# Proteome of parental and laboratory-evolved sugar-engineered Pseudomonas putida KT2440 grown on glucose or a sugar mixture (1 to 116 of 233)

Pseudomonas putida KT2440 does not naturally use xylose or arabinose, so the parental strain JE3692 was engineered with heterologous xylose isomerase (XylA, XylB) and arabinose catabolic (Ara) pathways. The evolved strain LSM1 was isolated after adaptive laboratory evolution under a carbon-limited mixed-sugar regime, in which cultures had to use up glucose, xylose and arabinose before each transfer. Whole-cell proteomes of both strains were compared after growth in glucose minimal medium or in a high-concentration mixture of the three sugars.

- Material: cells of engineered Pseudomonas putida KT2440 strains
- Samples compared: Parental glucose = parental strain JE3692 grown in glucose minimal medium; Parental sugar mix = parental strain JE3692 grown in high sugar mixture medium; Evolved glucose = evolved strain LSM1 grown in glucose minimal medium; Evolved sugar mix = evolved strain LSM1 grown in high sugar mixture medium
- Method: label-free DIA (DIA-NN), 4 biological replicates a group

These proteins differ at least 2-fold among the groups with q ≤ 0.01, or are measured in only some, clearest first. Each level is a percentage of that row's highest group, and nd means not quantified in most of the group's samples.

- Flagellin (fliC) [Q88ES5] [Parental glucose = 87, Parental sugar mix = 100, Evolved glucose = <1, Evolved sugar mix = <1]
- Outer membrane ferripyoverdine receptor (fpvA) [Q88F81] [Parental glucose = <1, Parental sugar mix = 25, Evolved glucose = 83, Evolved sugar mix = 100]
- Sarcosine oxidase, putative (PP_3775) [Q88GE9] [Parental glucose = 100, Parental sugar mix = 88, Evolved glucose = 7, Evolved sugar mix = 2]
- Pyrroline-5-carboxylate reductase (proC-1) [Q88GE6] [Parental glucose = 86, Parental sugar mix = 100, Evolved glucose = 8, Evolved sugar mix = 2]
- Hydratase/decarboxylase, putative (PP_2652) [Q88JJ7] [Parental glucose = 5, Parental sugar mix = 29, Evolved glucose = 6, Evolved sugar mix = 100]
- RecF/RecN/SMC N-terminal domain-containing protein (PP_3692) [Q88GM9] [Parental glucose = 100, Parental sugar mix = 78, Evolved glucose = 4, Evolved sugar mix = nd]
- Oxidoreductase, short-chain dehydrogenase/reductase family (PP_2540) [Q88JV7] [Parental glucose = 2, Parental sugar mix = 24, Evolved glucose = nd, Evolved sugar mix = 100]
- Azurin (PP_4870) [Q88DF5] [Parental glucose = 7, Parental sugar mix = 63, Evolved glucose = 59, Evolved sugar mix = 100]
- ImcF-like family protein (PP_3091) [Q88IA8] [Parental glucose = 46, Parental sugar mix = 7, Evolved glucose = 90, Evolved sugar mix = 100]
- Diaminobutyrate-2-oxoglutarate transaminase (PP_4223) [Q88F75] [Parental glucose = 1, Parental sugar mix = 15, Evolved glucose = 100, Evolved sugar mix = 53]
- Diaminopimelate epimerase (dapF-1) [Q88GD4] [Parental glucose = 78, Parental sugar mix = 100, Evolved glucose = 2, Evolved sugar mix = nd]
- Dicarboxylate MFS transporter (PP_1400) [Q88N16] [Parental glucose = 4, Parental sugar mix = 100, Evolved glucose = 14, Evolved sugar mix = 84]
- General amino acid ABC transporter, periplasmic binding protein (aapJ) [Q88NB5] [Parental glucose = 79, Parental sugar mix = 6, Evolved glucose = 100, Evolved sugar mix = 46]
- Cytochrome c oxidase, cbb3-type, subunit II (ccoO-1) [Q88F48] [Parental glucose = 10, Parental sugar mix = 66, Evolved glucose = 71, Evolved sugar mix = 100]
- Cyclopropane-fatty-acyl-phospholipid synthase (cfa) [Q88JB5] [Parental glucose = 55, Parental sugar mix = 45, Evolved glucose = 100, Evolved sugar mix = 4]
- Non-ribosomal peptide synthetase domain protein, putative (PP_4220) [Q88F78] [Parental glucose = 1, Parental sugar mix = 16, Evolved glucose = 100, Evolved sugar mix = 53]
- S-adenosylmethionine synthase (metK) [Q88D60] [Parental glucose = 100, Parental sugar mix = 83, Evolved glucose = 18, Evolved sugar mix = 19]
- Heat shock protein, HSP20 family (PP_3234) [Q88HW9] [Parental glucose = 4, Parental sugar mix = 56, Evolved glucose = 50, Evolved sugar mix = 100]
- NADH dehydrogenase (ndh) [Q88Q70] [Parental glucose = 3, Parental sugar mix = 24, Evolved glucose = 54, Evolved sugar mix = 100]
- Oxygen-independent Coproporphyrinogen III oxidase family protein (PP_3781) [Q88GE3] [Parental glucose = 99, Parental sugar mix = 100, Evolved glucose = 2, Evolved sugar mix = nd]
- Catechol 1,2-dioxygenase (catA) [Q88GK8] [Parental glucose = 100, Parental sugar mix = 65, Evolved glucose = 4, Evolved sugar mix = nd]
- Branched-chain amino acid ABC transporter, periplasmic amino acid-binding protein (PP_4867) [Q88DF8] [Parental glucose = 78, Parental sugar mix = 9, Evolved glucose = 100, Evolved sugar mix = 44]
- Flagellar hook protein FlgE (flgE) [Q88ER5] [Parental glucose = 12, Parental sugar mix = 4, Evolved glucose = 85, Evolved sugar mix = 100]
- Conserved domain protein (PP_3784) [Q88GE0] [Parental glucose = 91, Parental sugar mix = 100, Evolved glucose = 3, Evolved sugar mix = nd]
- Methyl-accepting chemotaxis transducer (PP_0584) [Q88QB0] [Parental glucose = 100, Parental sugar mix = 60, Evolved glucose = 9, Evolved sugar mix = 10]
- ImpA N-terminal domain-containing protein (PP_3088) [Q88IB1] [Parental glucose = 39, Parental sugar mix = 5, Evolved glucose = 100, Evolved sugar mix = 77]
- Syringomycin biosynthesis enzyme 2 (PP_3783) [Q88GE1] [Parental glucose = 78, Parental sugar mix = 100, Evolved glucose = 5, Evolved sugar mix = nd]
- Uricase/urate oxidase (PP_3099) [Q88IA0] [Parental glucose = 39, Parental sugar mix = 11, Evolved glucose = 98, Evolved sugar mix = 100]
- Non-ribosomal peptide synthetase, putative (PP_3788) [Q88GD6] [Parental glucose = 100, Parental sugar mix = 97, Evolved glucose = 3, Evolved sugar mix = 2]
- Lipoprotein, putative (PP_5165) [Q88CL5] [Parental glucose = 10, Parental sugar mix = 30, Evolved glucose = 25, Evolved sugar mix = 100]
- Transcriptional regulator, ArsR family (PP_4966) [Q88D61] [Parental glucose = 100, Parental sugar mix = 77, Evolved glucose = 9, Evolved sugar mix = 7]
- Uncharacterized protein (PP_3785) [Q88GD9] [Parental glucose = 98, Parental sugar mix = 100, Evolved glucose = 2, Evolved sugar mix = nd]
- Type VI secretion protein (PP_3100) [Q88I99] [Parental glucose = 44, Parental sugar mix = 6, Evolved glucose = 100, Evolved sugar mix = 81]
- Aspartate ammonia-lyase (aspA) [Q88C45] [Parental glucose = 7, Parental sugar mix = 67, Evolved glucose = 11, Evolved sugar mix = 100]
- Universal stress protein family (PP_2187) [Q88KV2] [Parental glucose = 8, Parental sugar mix = 70, Evolved glucose = 95, Evolved sugar mix = 100]
- Coproporphyrinogen-III oxidase (hemN) [Q88F35] [Parental glucose = 10, Parental sugar mix = 82, Evolved glucose = 98, Evolved sugar mix = 100]
- L-lactate dehydrogenase (lldD) [Q88DT3] [Parental glucose = 11, Parental sugar mix = 21, Evolved glucose = 3, Evolved sugar mix = 100]
- Alcohol dehydrogenase, zinc-containing (PP_3839) [Q88G86] [Parental glucose = 13, Parental sugar mix = 65, Evolved glucose = 73, Evolved sugar mix = 100]
- Universal stress protein family (PP_2648) [Q88JK1] [Parental glucose = 14, Parental sugar mix = 93, Evolved glucose = 95, Evolved sugar mix = 100]
- Type VI secretion system lipoprotein TssJ (PP_3094) [Q88IA5] [Parental glucose = 32, Parental sugar mix = 9, Evolved glucose = 100, Evolved sugar mix = 97]
- Chaperone-associated ATPase, putative (PP_3095) [Q88IA4] [Parental glucose = 46, Parental sugar mix = 16, Evolved glucose = 100, Evolved sugar mix = 92]
- Uncharacterized protein (PP_2874) [Q88IX5] [Parental glucose = 7, Parental sugar mix = 100, Evolved glucose = 64, Evolved sugar mix = 13]
- Beta-propeller fold lactonase family protein (PP_5392) [Q88BZ1] [Parental glucose = 14, Parental sugar mix = 37, Evolved glucose = 86, Evolved sugar mix = 100]
- Carbamate kinase (arcC) [Q88P54] [Parental glucose = 13, Parental sugar mix = 66, Evolved glucose = 72, Evolved sugar mix = 100]
- Cbb3-type cytochrome c oxidase subunit (ccoP-1) [Q88F46] [Parental glucose = 14, Parental sugar mix = 53, Evolved glucose = 63, Evolved sugar mix = 100]
- Uncharacterized protein (PP_3699) [Q88GM2] [Parental glucose = 62, Parental sugar mix = 100, Evolved glucose = 8, Evolved sugar mix = 9]
- Dehydrogenase subunit, putative (PP_1661) [Q88MB3] [Parental glucose = 100, Parental sugar mix = 18, Evolved glucose = 7, Evolved sugar mix = 93]
- Outer membrane ferric siderophore receptor, putative (PP_3155) [Q88I46] [Parental glucose = 10, Parental sugar mix = 9, Evolved glucose = 100, Evolved sugar mix = 82]
- D-isomer specific 2-hydroxyacid dehydrogenase family protein (PP_2426) [Q88K65] [Parental glucose = 11, Parental sugar mix = 25, Evolved glucose = 6, Evolved sugar mix = 100]
- Carrier domain-containing protein (PP_3782) [Q88GE2] [Parental glucose = 67, Parental sugar mix = 100, Evolved glucose = 3, Evolved sugar mix = nd]
- Surface adhesion protein, putative (PP_0806) [Q88PP2] [Parental glucose = 100, Parental sugar mix = 52, Evolved glucose = 14, Evolved sugar mix = 58]
- Benzoate dioxygenase, alpha subunit (benA) [Q88I40] [Parental glucose = 100, Parental sugar mix = 73, Evolved glucose = 11, Evolved sugar mix = 12]
- Ubiquinol oxidase subunit I, cyanide insensitive (cioA) [Q88E17] [Parental glucose = 6, Parental sugar mix = nd, Evolved glucose = 19, Evolved sugar mix = 100]
- Dipeptide ABC transporter, periplasmic dipeptide-binding protein (dppA) [Q88PG8] [Parental glucose = 30, Parental sugar mix = 9, Evolved glucose = 100, Evolved sugar mix = 46]
- ATP-grasp fold RimK-type domain-containing protein (PP_3706) [Q88GL5] [Parental glucose = 100, Parental sugar mix = 73, Evolved glucose = 28, Evolved sugar mix = 8]
- Cytochrome c family protein (PP_5378) [Q88C05] [Parental glucose = 22, Parental sugar mix = 13, Evolved glucose = 100, Evolved sugar mix = 71]
- L-arabonate dehydratase (JBx_256583) [Parental glucose = 29, Parental sugar mix = 28, Evolved glucose = 91, Evolved sugar mix = 100]
- Lipoprotein, rare lipoprotein A family (PP_4804) [Q88DM1] [Parental glucose = 39, Parental sugar mix = 43, Evolved glucose = 100, Evolved sugar mix = 8]
- Acetyl-CoA hydrolase/transferase family protein (PP_0154) [Q88RH5] [Parental glucose = 16, Parental sugar mix = 89, Evolved glucose = 30, Evolved sugar mix = 100]
- FMN reductase (NADPH) (ssuE) [Q88R97] [Parental glucose = nd, Parental sugar mix = 64, Evolved glucose = 12, Evolved sugar mix = 100]
- Lipoprotein, putative (PP_1970) [Q88LG3] [Parental glucose = 13, Parental sugar mix = 10, Evolved glucose = 49, Evolved sugar mix = 100]
- Non-ribosomal siderophore peptide synthetase (ppsD) [Q88F79] [Parental glucose = 8, Parental sugar mix = 38, Evolved glucose = 100, Evolved sugar mix = 26]
- Methyltransferase domain-containing protein (PP_3777) [Q88GE7] [Parental glucose = 96, Parental sugar mix = 100, Evolved glucose = 9, Evolved sugar mix = nd]
- Arginine deiminase (arcA) [Q88P52] [Parental glucose = 16, Parental sugar mix = 88, Evolved glucose = 68, Evolved sugar mix = 100]
- C4-dicarboxylate transport protein (dctA) [Q88NL9] [Parental glucose = 24, Parental sugar mix = 60, Evolved glucose = 100, Evolved sugar mix = 8]
- Flagellar brake protein YcgR (ycgR) [Q88EQ6] [Parental glucose = 100, Parental sugar mix = 96, Evolved glucose = 19, Evolved sugar mix = 15]
- Organosulfonate utilization protein SsuF (ssuF) [Q88R92] [Parental glucose = nd, Parental sugar mix = 34, Evolved glucose = 5, Evolved sugar mix = 100]
- Sco1/SenC family protein (PP_2379) [Q88KB1] [Parental glucose = 8, Parental sugar mix = 38, Evolved glucose = 42, Evolved sugar mix = 100]
- Universal stress protein family (PP_3288) [Q88HR5] [Parental glucose = 9, Parental sugar mix = 25, Evolved glucose = 33, Evolved sugar mix = 100]
- Ubiquinol--cytochrome c reductase, cytochrome c1 (petC) [Q88N93] [Parental glucose = 27, Parental sugar mix = 63, Evolved glucose = 74, Evolved sugar mix = 100]
- OmpA domain protein (PP_3090) [Q88IA9] [Parental glucose = 41, Parental sugar mix = 12, Evolved glucose = 100, Evolved sugar mix = 83]
- Polyhydroxyalkanoate granule-associated protein GA1 (PP_5008) [Q88D20] [Parental glucose = 6, Parental sugar mix = 20, Evolved glucose = 35, Evolved sugar mix = 100]
- Aerotaxis receptor Aer-2 (aer-2) [Q88L25] [Parental glucose = 100, Parental sugar mix = 79, Evolved glucose = 11, Evolved sugar mix = 14]
- Transcriptional regulator, Cro/CI family (PP_4100) [Q88FJ5] [Parental glucose = 76, Parental sugar mix = 100, Evolved glucose = 12, Evolved sugar mix = nd]
- Outer membrane protein OprG (oprG) [Q88QI8] [Parental glucose = 6, Parental sugar mix = 35, Evolved glucose = 100, Evolved sugar mix = 100]
- Ornithine carbamoyltransferase, catabolic (arcB) [Q88P53] [Parental glucose = 17, Parental sugar mix = 93, Evolved glucose = 82, Evolved sugar mix = 100]
- Copper resistance protein A (copA) [Q88C03] [Parental glucose = 27, Parental sugar mix = 6, Evolved glucose = 100, Evolved sugar mix = 52]
- Cation ABC transporter, periplasmic cation-binding protein, putative (PP_3801) [Q88GC3] [Parental glucose = nd, Parental sugar mix = 12, Evolved glucose = 60, Evolved sugar mix = 100]
- Chemotaxis protein CheV (cheV-3) [Q88ER0] [Parental glucose = 100, Parental sugar mix = 85, Evolved glucose = 14, Evolved sugar mix = 11]
- Type IV / VI secretion system DotU domain-containing protein (PP_3092) [Q88IA7] [Parental glucose = 48, Parental sugar mix = 13, Evolved glucose = 100, Evolved sugar mix = 94]
- L-ornithine N5-oxygenase (PP_3796) [Q88GC8] [Parental glucose = nd, Parental sugar mix = 12, Evolved glucose = 100, Evolved sugar mix = 6]
- Porin, putative (PP_0883) [Q88PG7] [Parental glucose = 39, Parental sugar mix = 11, Evolved glucose = 100, Evolved sugar mix = 66]
- ABC transporter, ATP-binding protein/permease protein, putative (PP_5207) [Q88CH4] [Parental glucose = 6, Parental sugar mix = 81, Evolved glucose = 64, Evolved sugar mix = 100]
- Flagellar biosynthesis protein FlgN (PP_4396) [Q88EQ7] [Parental glucose = 100, Parental sugar mix = 35, Evolved glucose = 7, Evolved sugar mix = 6]
- Type VI secretion system effector, Hcp1 family (PP_3089) [Q88IB0] [Parental glucose = 59, Parental sugar mix = 29, Evolved glucose = 35, Evolved sugar mix = 100]
- 3-isopropylmalate dehydratase large subunit (leuC) [Q88LE8] [Parental glucose = 45, Parental sugar mix = 75, Evolved glucose = 30, Evolved sugar mix = 100]
- Hydrolase, isochorismatase family (PP_0711) [Q88PY7] [Parental glucose = 43, Parental sugar mix = 5, Evolved glucose = 42, Evolved sugar mix = 100]
- Pyoverdine ABC export system, permease/ATP-binding protein (pvdE) [Q88F82] [Parental glucose = 13, Parental sugar mix = 23, Evolved glucose = 100, Evolved sugar mix = 95]
- Transcriptional regulator, LysR family (PP_3779) [Q88GE5] [Parental glucose = 58, Parental sugar mix = 100, Evolved glucose = 12, Evolved sugar mix = nd]
- 4-hydroxybutyrate dehydrogenase (gbd) [Q88JJ9] [Parental glucose = nd, Parental sugar mix = 27, Evolved glucose = nd, Evolved sugar mix = 100]
- DNA-binding response regulator (PP_4503) [Q88EG2] [Parental glucose = 100, Parental sugar mix = 69, Evolved glucose = 13, Evolved sugar mix = 14]
- Conserved domain protein (PP_1246) [Q88NG3] [Parental glucose = 89, Parental sugar mix = 100, Evolved glucose = 24, Evolved sugar mix = 24]
- Acetyltransferase, GNAT family (PP_3232) [Q88HX1] [Parental glucose = 7, Parental sugar mix = 31, Evolved glucose = 41, Evolved sugar mix = 100]
- Sensory box protein/response regulator (PP_4959) [Q88D68] [Parental glucose = 100, Parental sugar mix = 86, Evolved glucose = 14, Evolved sugar mix = 23]
- Universal stress protein family (PP_3290) [Q88HR3] [Parental glucose = nd, Parental sugar mix = 14, Evolved glucose = 26, Evolved sugar mix = 100]
- Sulfate ABC transporter, periplasmic sulfate-binding protein (cysP) [Q88CK9] [Parental glucose = 10, Parental sugar mix = 33, Evolved glucose = 19, Evolved sugar mix = 100]
- OLD protein-like TOPRIM domain-containing protein (PP_3680) [Q88GP0] [Parental glucose = 100, Parental sugar mix = 94, Evolved glucose = 34, Evolved sugar mix = 21]
- Ubiquinol-cytochrome c reductase iron-sulfur subunit (petA) [Q88N95] [Parental glucose = 26, Parental sugar mix = 75, Evolved glucose = 66, Evolved sugar mix = 100]
- Flagellar hook-associated protein FlgL (flgL) [Q88ES3] [Parental glucose = 42, Parental sugar mix = 26, Evolved glucose = 70, Evolved sugar mix = 100]
- Helicase HerA central domain-containing protein (PP_4448) [Q88EL4] [Parental glucose = 100, Parental sugar mix = 85, Evolved glucose = 35, Evolved sugar mix = 35]
- Ribonucleoside-diphosphate reductase subunit beta (nrdB) [Q88NN0] [Parental glucose = 32, Parental sugar mix = 65, Evolved glucose = 67, Evolved sugar mix = 100]
- Cobalamin biosynthesis protein CobW (cobW) [Q88H57] [Parental glucose = 80, Parental sugar mix = 100, Evolved glucose = 28, Evolved sugar mix = 28]
- Aminotransferase, class III (PP_4421) [Q88EN3] [Parental glucose = 10, Parental sugar mix = 16, Evolved glucose = 100, Evolved sugar mix = 91]
- Oxaloacetate decarboxylase, alpha subunit (oadA) [Q88C37] [Parental glucose = 100, Parental sugar mix = 68, Evolved glucose = 71, Evolved sugar mix = 39]
- Porin B (oprB-1) [Q88P34] [Parental glucose = 96, Parental sugar mix = 30, Evolved glucose = 100, Evolved sugar mix = 54]
- Acetyl-CoA carboxylase, biotin carboxylase (accC-2) [Q88C36] [Parental glucose = 100, Parental sugar mix = 67, Evolved glucose = 65, Evolved sugar mix = 34]
- Sugar ABC transporter, periplasmic sugar-binding protein (PP_1015) [Q88P38] [Parental glucose = 95, Parental sugar mix = 39, Evolved glucose = 100, Evolved sugar mix = 72]
- Dipeptide ABC transporter, periplasmic peptide-binding protein (PP_0885) [Q88PG5] [Parental glucose = 61, Parental sugar mix = 31, Evolved glucose = 100, Evolved sugar mix = 72]
- D-lactate dehydrogenase, putative (PP_4737) [Q88DT2] [Parental glucose = 13, Parental sugar mix = 21, Evolved glucose = nd, Evolved sugar mix = 100]
- Iron ABC transporter, periplasmic iron-binding protein, putative (PP_5196) [Q88CI5] [Parental glucose = 27, Parental sugar mix = 26, Evolved glucose = 100, Evolved sugar mix = 86]
- Flagellar biosynthetis protein FliS (fliS) [Q88ES8] [Parental glucose = 63, Parental sugar mix = 100, Evolved glucose = 23, Evolved sugar mix = 18]
- DUF1329 domain-containing protein (PP_0766) [Q88PT2] [Parental glucose = 92, Parental sugar mix = 28, Evolved glucose = 100, Evolved sugar mix = 68]
- Cytochrome c oxidase, cbb3-type, subunit I (ccoN-1) [Q88F49] [Parental glucose = 14, Parental sugar mix = 99, Evolved glucose = 72, Evolved sugar mix = 100]
- Cation ABC transporter, ATP-binding protein, putative (PP_3802) [Q88GC2] [Parental glucose = nd, Parental sugar mix = 15, Evolved glucose = 90, Evolved sugar mix = 100]
- Catalase (katA) [Q88QK9] [Parental glucose = 19, Parental sugar mix = 70, Evolved glucose = 100, Evolved sugar mix = 85]
- Methlytransferase, UbiE/COQ5 family (PP_1987) [Q88LE6] [Parental glucose = 39, Parental sugar mix = 44, Evolved glucose = 27, Evolved sugar mix = 100]

Flagellin (FliC) is abundant in the parental strain in both media but falls to about 1% of its peak in the evolved strain, in line with the disruptive mutations in flagellar genes, including the sigma factor gene fliA, found in isolates from this regime. Several neighbouring genes between PP_3775 and PP_3788, including non-ribosomal peptide synthetase and syringomycin-type biosynthesis enzymes, are likewise high in the parental strain and low in the evolved one. The ferripyoverdine receptor FpvA shows the opposite pattern, being highest in the evolved strain. The evolved strain carries several mutations, so strain differences cannot be assigned to any single one.